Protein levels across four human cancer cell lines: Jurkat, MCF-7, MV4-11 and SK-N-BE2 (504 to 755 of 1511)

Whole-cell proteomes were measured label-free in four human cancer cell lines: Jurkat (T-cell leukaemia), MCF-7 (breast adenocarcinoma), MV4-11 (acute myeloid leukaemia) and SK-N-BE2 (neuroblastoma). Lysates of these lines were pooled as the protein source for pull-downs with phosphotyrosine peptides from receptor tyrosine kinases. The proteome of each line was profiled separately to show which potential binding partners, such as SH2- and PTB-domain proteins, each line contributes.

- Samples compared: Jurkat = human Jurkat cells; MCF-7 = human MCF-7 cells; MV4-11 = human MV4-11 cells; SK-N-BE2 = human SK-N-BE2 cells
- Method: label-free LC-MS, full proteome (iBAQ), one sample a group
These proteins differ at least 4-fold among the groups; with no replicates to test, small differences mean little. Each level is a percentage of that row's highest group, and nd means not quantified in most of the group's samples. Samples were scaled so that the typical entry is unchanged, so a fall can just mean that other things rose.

Gene,Accession,Protein,Jurkat,MCF-7,MV4-11,SK-N-BE2
ARID3A,Q99856,AT-rich interactive domain-containing protein 3A,23,3,100,24
NRAS,P01111,GTPase NRas,19,100,35,23
ICAM1,P05362,Intercellular adhesion molecule 1,3,2,100,<1
MRPS30,Q9NP92,Large ribosomal subunit protein mL65,21,30,100,75
SUPT5H,O00267,Transcription elongation factor SPT5,57,55,100,25
CHMP2A,O43633,Charged multivesicular body protein 2a,58,16,100,27
POLD4,Q9HCU8,DNA polymerase delta subunit 4,64,18,9,100
TUBB6,Q9BUF5,Tubulin beta-6 chain,9,100,65,84
OAS3,Q9Y6K5,2'-5'-oligoadenylate synthase 3,34,16,<1,100
MOCS2,O96033,Molybdopterin synthase sulfur carrier subunit,100,78,29,23
AGA,P20933,N(4)-(beta-N-acetylglucosaminyl)-L-asparaginase,nd,22,100,5
MRPL1,Q9BYD6,Large ribosomal subunit protein uL1m,25,42,100,65
SCO2,O43819,"Protein SCO2 homolog, mitochondrial",8,18,100,35
RMDN1,Q96DB5,Regulator of microtubule dynamics protein 1,22,100,97,14
CRELD1,Q96HD1,Protein disulfide isomerase CRELD1,4,6,3,100
CASP3,P42574,Caspase-3,100,<1,54,84
CYGB,Q8WWM9,Cytoglobin,nd,nd,<1,100
SHMT1,P34896,"Serine hydroxymethyltransferase, cytosolic",78,100,42,18
ECI2,O75521,Enoyl-CoA delta isomerase 2,100,48,11,39
GHITM,Q9H3K2,Growth hormone-inducible transmembrane protein,18,9,100,54
SGPL1,O95470,Sphingosine-1-phosphate lyase 1,33,100,10,44
PREX1,Q8TCU6,"Phosphatidylinositol 3,4,5-trisphosphate-dependent Rac exchanger 1 protein",7,100,19,<1
EML4,Q9HC35,Echinoderm microtubule-associated protein-like 4,16,30,20,100
SH3KBP1,Q96B97,SH3 domain-containing kinase-binding protein 1,63,6,100,17
CDK2,P24941,Cyclin-dependent kinase 2,100,45,25,24
F11R,Q9Y624,Junctional adhesion molecule A,18,100,14,2
ATP2B4,P23634,Plasma membrane calcium-transporting ATPase 4,100,59,77,23
FSAF1,Q8NDD1,40S small subunit processome assembly factor 1,3,<1,100,<1
MRPL40,Q9NQ50,Large ribosomal subunit protein mL40,17,42,100,89
SEC11C,Q9BY50,Signal peptidase complex catalytic subunit SEC11C,20,4,100,11
PAXX,Q9BUH6,Protein PAXX,68,22,100,61
REXO2,Q9Y3B8,"Oligoribonuclease, mitochondrial",36,15,12,100
FKBP8,Q14318,Peptidyl-prolyl cis-trans isomerase FKBP8,82,21,43,100
MRPL18,Q9H0U6,Large ribosomal subunit protein uL18m,17,81,100,81
IRF3,Q14653,Interferon regulatory factor 3,58,43,100,2
STRADA,Q7RTN6,STE20-related kinase adapter protein alpha,55,2,100,2
CLEC11A,Q9Y240,C-type lectin domain family 11 member A,36,nd,100,<1
ITGA2,P17301,Integrin alpha-2,5,100,<1,5
EIF2AK2,P19525,"Interferon-induced, double-stranded RNA-activated protein kinase",58,100,18,92
PRKCD,Q05655,Protein kinase C delta type,25,37,100,12
FECH,P22830,"Ferrochelatase, mitochondrial",100,73,48,23
MAPKAPK2,P49137,MAP kinase-activated protein kinase 2,90,68,100,23
VAV1,P15498,Proto-oncogene vav,69,1,100,2
GFM1,Q96RP9,"Elongation factor G, mitochondrial",21,78,76,100
CTNNB1,P35222,Catenin beta-1,4,100,<1,59
DKC1,O60832,H/ACA ribonucleoprotein complex subunit DKC1,25,78,100,55
CAPN2,P17655,Calpain-2 catalytic subunit,11,4,76,100
MAP2,P11137,Microtubule-associated protein 2,4,4,<1,100
HSPBP1,Q9NZL4,Hsp70-binding protein 1,56,78,100,23
GNG12,Q9UBI6,Guanine nucleotide-binding protein G(I)/G(S)/G(O) subunit gamma-12,10,91,nd,100
APOOL,Q6UXV4,MICOS complex subunit MIC27,32,19,100,52
GFRA1,P56159,GDNF family receptor alpha-1,29,100,<1,1
AP1M2,Q9Y6Q5,AP-1 complex subunit mu-2,nd,100,<1,<1
PACSIN3,Q9UKS6,Protein kinase C and casein kinase substrate in neurons protein 3,14,100,3,36
L2HGDH,Q9H9P8,"L-2-hydroxyglutarate dehydrogenase, mitochondrial",27,100,23,40
NDUFS8,O00217,"NADH dehydrogenase [ubiquinone] iron-sulfur protein 8, mitochondrial",12,24,100,72
DDB2,Q92466,DNA damage-binding protein 2,100,63,33,5
ECHDC1,Q9NTX5,Ethylmalonyl-CoA decarboxylase,43,2,100,47
MAGED2,Q9UNF1,Melanoma-associated antigen D2,47,100,10,38
PTK7,Q13308,Inactive tyrosine-protein kinase 7,29,76,3,100
TUSC3,Q13454,Dolichyl-diphosphooligosaccharide--protein glycosyltransferase subunit TUSC3,50,100,5,21
CEP44,Q9C0F1,Centrosomal protein of 44 kDa,28,27,12,100
ACYP1,P07311,Acylphosphatase-1,100,36,53,19
NDUFAF3,Q9BU61,NADH dehydrogenase [ubiquinone] 1 alpha subcomplex assembly factor 3,42,25,100,92
CYBC1,Q9BQA9,Cytochrome b-245 chaperone 1,41,28,100,7
KYNU,Q16719,Kynureninase,10,100,25,4
ETHE1,O95571,"Persulfide dioxygenase ETHE1, mitochondrial",65,18,100,6
MORC3,Q14149,MORC family CW-type zinc finger protein 3,6,100,9,5
PRCP,P42785,Lysosomal Pro-X carboxypeptidase,19,66,13,100
LXN,Q9BS40,Latexin,84,100,12,2
ARPC1A,Q92747,Actin-related protein 2/3 complex subunit 1A,34,48,17,100
QPCTL,Q9NXS2,Glutaminyl-peptide cyclotransferase-like protein,12,27,100,13
P4HA1,P13674,Prolyl 4-hydroxylase subunit alpha-1,18,100,16,28
ZNRD2,O60232,Protein ZNRD2,70,100,13,93
NT5C2,P49902,Cytosolic purine 5'-nucleotidase,47,23,100,25
MTHFD2,P13995,"Bifunctional methylenetetrahydrofolate dehydrogenase/cyclohydrolase, mitochondrial",100,12,70,39
GCLC,P48506,Glutamate--cysteine ligase catalytic subunit,61,100,6,33
MEPCE,Q7L2J0,7SK snRNA methylphosphate capping enzyme,26,100,21,26
NENF,Q9UMX5,Neudesin,63,43,23,100
PLCG1,P19174,"1-phosphatidylinositol 4,5-bisphosphate phosphodiesterase gamma-1",100,51,12,43
GIMAP4,Q9NUV9,GTPase IMAP family member 4,100,nd,17,7
CNTFR,P26992,Ciliary neurotrophic factor receptor subunit alpha,<1,nd,nd,100
IKZF1,Q13422,DNA-binding protein Ikaros,100,nd,42,20
RAB13,P51153,Ras-related protein Rab-13,34,100,<1,11
ERLIN1,O75477,Erlin-1,21,26,100,57
LPCAT2,Q7L5N7,Lysophosphatidylcholine acyltransferase 2,17,13,15,100
SQOR,Q9Y6N5,"Sulfide:quinone oxidoreductase, mitochondrial",55,22,100,25
OCIAD1,Q9NX40,OCIA domain-containing protein 1,29,8,100,78
FUNDC2,Q9BWH2,FUN14 domain-containing protein 2,31,100,63,24
TSPYL5,Q86VY4,Testis-specific Y-encoded-like protein 5,27,100,2,54
GRWD1,Q9BQ67,Glutamate-rich WD repeat-containing protein 1,63,43,100,23
MYOF,Q9NZM1,Myoferlin,7,100,1,2
GSTM1,P09488,Glutathione S-transferase Mu 1,100,1,46,4
NCKAP1,Q9Y2A7,Nck-associated protein 1,23,96,5,100
ITPK1,Q13572,Inositol-tetrakisphosphate 1-kinase,8,100,7,11
GRSF1,Q12849,G-rich sequence factor 1,41,27,24,100
POMP,Q9Y244,Proteasome maturation protein,100,14,30,39
ALDH5A1,P51649,"Succinate-semialdehyde dehydrogenase, mitochondrial",100,78,21,18
DCTD,P32321,Deoxycytidylate deaminase,86,17,93,100
RTCA,O00442,RNA 3'-terminal phosphate cyclase,49,11,100,85
KIF21A,Q7Z4S6,Kinesin-like protein KIF21A,6,18,<1,100
MT-ND1,P03886,NADH-ubiquinone oxidoreductase chain 1,3,9,100,61
COLEC11,Q9BWP8,Collectin-11,nd,nd,<1,100
ATXN7L3B,Q96GX2,Ataxin-7-like protein 3B,19,100,19,19
RHOB,P62745,Rho-related GTP-binding protein RhoB,12,100,2,52
MRPL43,Q8N983,Large ribosomal subunit protein mL43,16,59,100,68
TRIM33,Q9UPN9,E3 ubiquitin-protein ligase TRIM33,41,100,16,26
PRAF2,O60831,PRA1 family protein 2,100,30,7,65
YRDC,Q86U90,Threonylcarbamoyl-AMP synthase,100,22,40,46
COA3,Q9Y2R0,"Cytochrome c oxidase assembly factor 3 homolog, mitochondrial",24,43,100,19
FTL,P02792,Ferritin light chain,19,5,100,78
PUS1,Q9Y606,Pseudouridylate synthase 1 homolog,17,42,100,38
COQ8A,Q8NI60,"Atypical kinase COQ8A, mitochondrial",14,18,46,100
NDRG3,Q9UGV2,Protein NDRG3,100,41,15,71
MAP4K4,O95819,Mitogen-activated protein kinase kinase kinase kinase 4,100,8,14,38
OXA1L,Q15070,Mitochondrial inner membrane protein OXA1L,9,26,100,63
PLOD3,O60568,Multifunctional procollagen lysine hydroxylase and glycosyltransferase LH3,10,80,30,100
WASF2,Q9Y6W5,Actin-binding protein WASF2,100,60,47,22
UBQLN2,Q9UHD9,Ubiquilin-2,63,33,20,100
ACSS1,Q9NUB1,"Acetyl-coenzyme A synthetase 2-like, mitochondrial",100,21,38,2
CTNND1,O60716,Catenin delta-1,11,100,nd,65
SAMM50,Q9Y512,Sorting and assembly machinery component 50 homolog,15,13,81,100
ITGA4,P13612,Integrin alpha-4,100,3,63,14
JUP,P14923,Junction plakoglobin,20,100,<1,37
MRPL37,Q9BZE1,Large ribosomal subunit protein mL37,24,52,100,85
TOMM5,Q8N4H5,Mitochondrial import receptor subunit TOM5 homolog,12,11,100,30
ASRGL1,Q7L266,Isoaspartyl peptidase/L-asparaginase,100,4,8,30
CPSF2,Q9P2I0,Cleavage and polyadenylation specificity factor subunit 2,81,79,100,22
B2M,P61769,Beta-2-microglobulin,100,<1,51,61
STXBP1,P61764,Syntaxin-binding protein 1,72,20,13,100
MSRA,Q9UJ68,Mitochondrial peptide methionine sulfoxide reductase,9,26,100,<1
PLEK,P08567,Pleckstrin,38,14,100,nd
HEATR6,Q6AI08,HEAT repeat-containing protein 6,5,100,7,6
FDFT1,P37268,Squalene synthase,100,20,46,26
TRAV8-4,P01737,T cell receptor alpha variable 8-4,100,2,<1,nd
PAAF1,Q9BRP4,Proteasomal ATPase-associated factor 1,75,100,67,12
ACOT1/ACOT2,Q86TX2,Acyl-coenzyme A thioesterase 1,nd,2,7,100
MSH6,P52701,DNA mismatch repair protein Msh6,11,100,53,53
LYN,P07948,Tyrosine-protein kinase Lyn,<1,4,97,100
RPA2,P15927,Replication protein A 32 kDa subunit,100,51,36,24
ARF5,P84085,ADP-ribosylation factor 5,54,100,4,18
CHI3L2,Q15782,Chitinase-3-like protein 2,100,<1,3,nd
DEF6,Q9H4E7,Differentially expressed in FDCP 6 homolog,100,35,67,2
MED27,Q6P2C8,Mediator of RNA polymerase II transcription subunit 27,100,17,13,9
RAB4B,P61018,Ras-related protein Rab-4B,52,8,100,18
SCO1,O75880,"Protein SCO1 homolog, mitochondrial",39,65,100,19
DNTT,P04053,DNA nucleotidylexotransferase,100,<1,<1,nd
TXNIP,Q9H3M7,Thioredoxin-interacting protein,3,100,30,10
ADGRE5,P48960,Adhesion G protein-coupled receptor E5,19,4,100,33
SLC43A3,Q8NBI5,Equilibrative nucleobase transporter 1,15,nd,100,nd
IGF2R,P11717,Cation-independent mannose-6-phosphate receptor,100,22,63,21
UBE2L6,O14933,Ubiquitin/ISG15-conjugating enzyme E2 L6,9,11,100,<1
GRN,P28799,Progranulin,4,51,100,11
PC,P11498,"Pyruvate carboxylase, mitochondrial",62,86,6,100
SHPK,Q9UHJ6,Sedoheptulokinase,55,100,66,25
CHMP2B,Q9UQN3,Charged multivesicular body protein 2b,44,100,16,15
NCKAP1L,P55160,Nck-associated protein 1-like,100,4,43,7
SYT1,P21579,Synaptotagmin-1,nd,7,1,100
DHODH,Q02127,"Dihydroorotate dehydrogenase (quinone), mitochondrial",10,100,66,25
CUTC,Q9NTM9,Copper homeostasis protein cutC homolog,100,10,50,37
PRSS57,Q6UWY2,Serine protease 57,<1,nd,100,nd
SLC2A5,P22732,"Solute carrier family 2, facilitated glucose transporter member 5",20,5,100,3
ADD3,Q9UEY8,Gamma-adducin,100,37,14,52
FHIP2A,Q5W0V3,FHF complex subunit HOOK interacting protein 2A,100,24,75,14
SDC4,P31431,Syndecan-4,nd,100,<1,5
PAWR,Q96IZ0,PRKC apoptosis WT1 regulator protein,60,100,8,nd
STXBP3,O00186,Syntaxin-binding protein 3,60,100,93,19
NT5DC2,Q9H857,5'-nucleotidase domain-containing protein 2,50,70,21,100
NRCAM,Q92823,Neuronal cell adhesion molecule,nd,7,<1,100
ASAH1,Q13510,Acid ceramidase,21,39,100,27
REEP6,A8MXN1,Receptor expression-enhancing protein,16,100,38,13
GYS1,P13807,"Glycogen [starch] synthase, muscle",64,77,100,23
SARS2,M0R259,serine--tRNA ligase,51,40,100,14
CHGA,P10645,Chromogranin-A,1,17,3,100
TRAF3IP3,Q9Y228,TRAF3-interacting JNK-activating modulator,100,<1,53,<1
SPINT2,O43291,Kunitz-type protease inhibitor 2,7,100,4,nd
PPP1R13L,Q8WUF5,RelA-associated inhibitor,15,100,3,2
PEX11B,O96011,Peroxisomal membrane protein 11B,25,100,37,8
SYNPO2,Q9UMS6,Synaptopodin-2,<1,5,1,100
MRPL23,Q16540,Large ribosomal subunit protein uL23m,33,87,100,15
NT5DC1,Q5TFE4,5'-nucleotidase domain-containing protein 1,52,100,23,57
CD38,P28907,ADP-ribosyl cyclase/cyclic ADP-ribose hydrolase 1,59,<1,100,nd
YBX2,Q9Y2T7,Y-box-binding protein 2,47,100,8,nd
BDH1,Q02338,"D-beta-hydroxybutyrate dehydrogenase, mitochondrial",30,100,73,19
ATXN3,P54252,Ataxin-3,53,100,46,21
KPNA6,O60684,Importin subunit alpha-7,24,51,49,100
SEPTIN8,Q92599,Septin-8,24,100,12,55
DPYSL5,Q9BPU6,Dihydropyrimidinase-related protein 5,4,77,<1,100
TP53I3,Q53FA7,Quinone oxidoreductase PIG3,16,49,6,100
NDUFA9,Q16795,"NADH dehydrogenase [ubiquinone] 1 alpha subcomplex subunit 9, mitochondrial",15,26,100,71
NPC2,P61916,NPC intracellular cholesterol transporter 2,100,32,92,17
P3H1,Q32P28,Prolyl 3-hydroxylase 1,20,6,22,100
MICAL1,Q8TDZ2,[F-actin]-monooxygenase MICAL1,100,8,84,44
DGKA,P23743,Diacylglycerol kinase alpha,100,4,25,2
LRBA,P50851,Lipopolysaccharide-responsive and beige-like anchor protein,68,100,12,47
TTYH3,Q9C0H2,Protein tweety homolog 3,6,11,32,100
MRPS17,Q9Y2R5,Small ribosomal subunit protein uS17m,53,100,22,91
DUSP23,Q9BVJ7,Dual specificity protein phosphatase 23,5,100,66,1
SLC26A2,P50443,Sulfate transporter,8,100,9,6
EIF4A2,Q14240,Eukaryotic initiation factor 4A-II,100,22,26,68
PVR,P15151,Poliovirus receptor,24,29,50,100
PTPRF,P10586,Receptor-type tyrosine-protein phosphatase F,5,100,<1,11
ASPH,Q12797,Aspartyl/asparaginyl beta-hydroxylase,12,19,93,100
SMCHD1,A6NHR9,Structural maintenance of chromosomes flexible hinge domain-containing protein 1,75,53,100,19
NES,P48681,Nestin,<1,6,1,100
ACADS,P16219,"Short-chain specific acyl-CoA dehydrogenase, mitochondrial",80,11,100,24
TRBC1/TRBC2,P01850,T cell receptor beta constant 1,100,nd,nd,5
LILRB4,Q8NHJ6,Leukocyte immunoglobulin-like receptor subfamily B member 4,nd,nd,100,5
LDAF1,Q96B96,Lipid droplet assembly factor 1,20,100,26,nd
MYO18A,Q92614,Unconventional myosin-XVIIIa,100,5,35,11
MRPL49,Q13405,Large ribosomal subunit protein mL49,22,75,100,85
ITGA5,P08648,Integrin alpha-5,26,3,100,26
MRRF,Q96E11,"Ribosome-recycling factor, mitochondrial",23,90,100,39
SLC1A4,P43007,Neutral amino acid transporter A,23,7,100,2
NEFL,P07196,Neurofilament light polypeptide,<1,4,<1,100
AGPAT2,O15120,1-acyl-sn-glycerol-3-phosphate acyltransferase beta,10,100,15,95
NME3,Q13232,Nucleoside diphosphate kinase 3,5,39,83,100
CAP2,P40123,Adenylyl cyclase-associated protein 2,12,100,nd,nd
LIN7C,Q9NUP9,Protein lin-7 homolog C,44,100,20,97
MRPL44,Q9H9J2,Large ribosomal subunit protein mL44,14,48,100,69
MT-ND4,P03905,NADH-ubiquinone oxidoreductase chain 4,7,23,59,100
SYP,P08247,Synaptophysin,2,8,nd,100
GIT2,Q14161,ARF GTPase-activating protein GIT2,73,18,100,47
CPQ,Q9Y646,Carboxypeptidase Q,nd,<1,100,2
LEF1,Q9UJU2,Lymphoid enhancer-binding factor 1,100,nd,66,5
RAB8B,Q92930,Ras-related protein Rab-8B,100,17,31,94
NEK9,Q8TD19,Serine/threonine-protein kinase Nek9,81,14,100,67
RPL26L1,Q9UNX3,Ribosomal protein uL24-like,100,36,50,20
TMED5,Q9Y3A6,Transmembrane emp24 domain-containing protein 5,6,6,14,100
THRAP3,Q9Y2W1,Thyroid hormone receptor-associated protein 3,48,24,100,39
CEP170,Q5SW79,Centrosomal protein of 170 kDa,28,9,26,100
CTSA,P10619,Lysosomal protective protein,15,99,100,47
TWF1,Q12792,Twinfilin-1,51,100,14,65
GPHN,Q9NQX3,Gephyrin,85,100,39,15
WASL,O00401,Actin nucleation-promoting factor WASL,40,43,19,100
ALDH3A2,P51648,Aldehyde dehydrogenase family 3 member A2,19,100,56,56
SLC7A5,Q01650,Large neutral amino acids transporter small subunit 1,73,100,48,18
GMIP,Q9P107,GEM-interacting protein,42,14,100,7
PRKAR1A,P10644,cAMP-dependent protein kinase type I-alpha regulatory subunit,100,28,26,6
ZNF428,Q96B54,Zinc finger protein 428,21,100,23,14
S100A14,Q9HCY8,Protein S100-A14,nd,100,<1,nd
MAPRE2,Q15555,Microtubule-associated protein RP/EB family member 2,100,50,19,18
NDUFS2,O75306,"NADH dehydrogenase [ubiquinone] iron-sulfur protein 2, mitochondrial",20,25,100,88
PITRM1,Q5JRX3,"Presequence protease, mitochondrial",100,81,23,43
PISD,Q9UG56,"Phosphatidylserine decarboxylase proenzyme, mitochondrial",6,11,100,4
UBE2Z,Q9H832,Ubiquitin-conjugating enzyme E2 Z,19,100,50,39
GBP1,P32455,Guanylate-binding protein 1,100,2,43,3
ITK,Q08881,Tyrosine-protein kinase ITK/TSK,100,<1,37,18
IQGAP2,Q13576,Ras GTPase-activating-like protein IQGAP2,100,16,79,10
OVCA2,Q8WZ82,Esterase OVCA2,14,100,40,8
TPRKB,Q9Y3C4,EKC/KEOPS complex subunit TPRKB,33,19,100,14
ARHGEF18,Q6ZSZ5,Rho guanine nucleotide exchange factor 18,40,8,100,19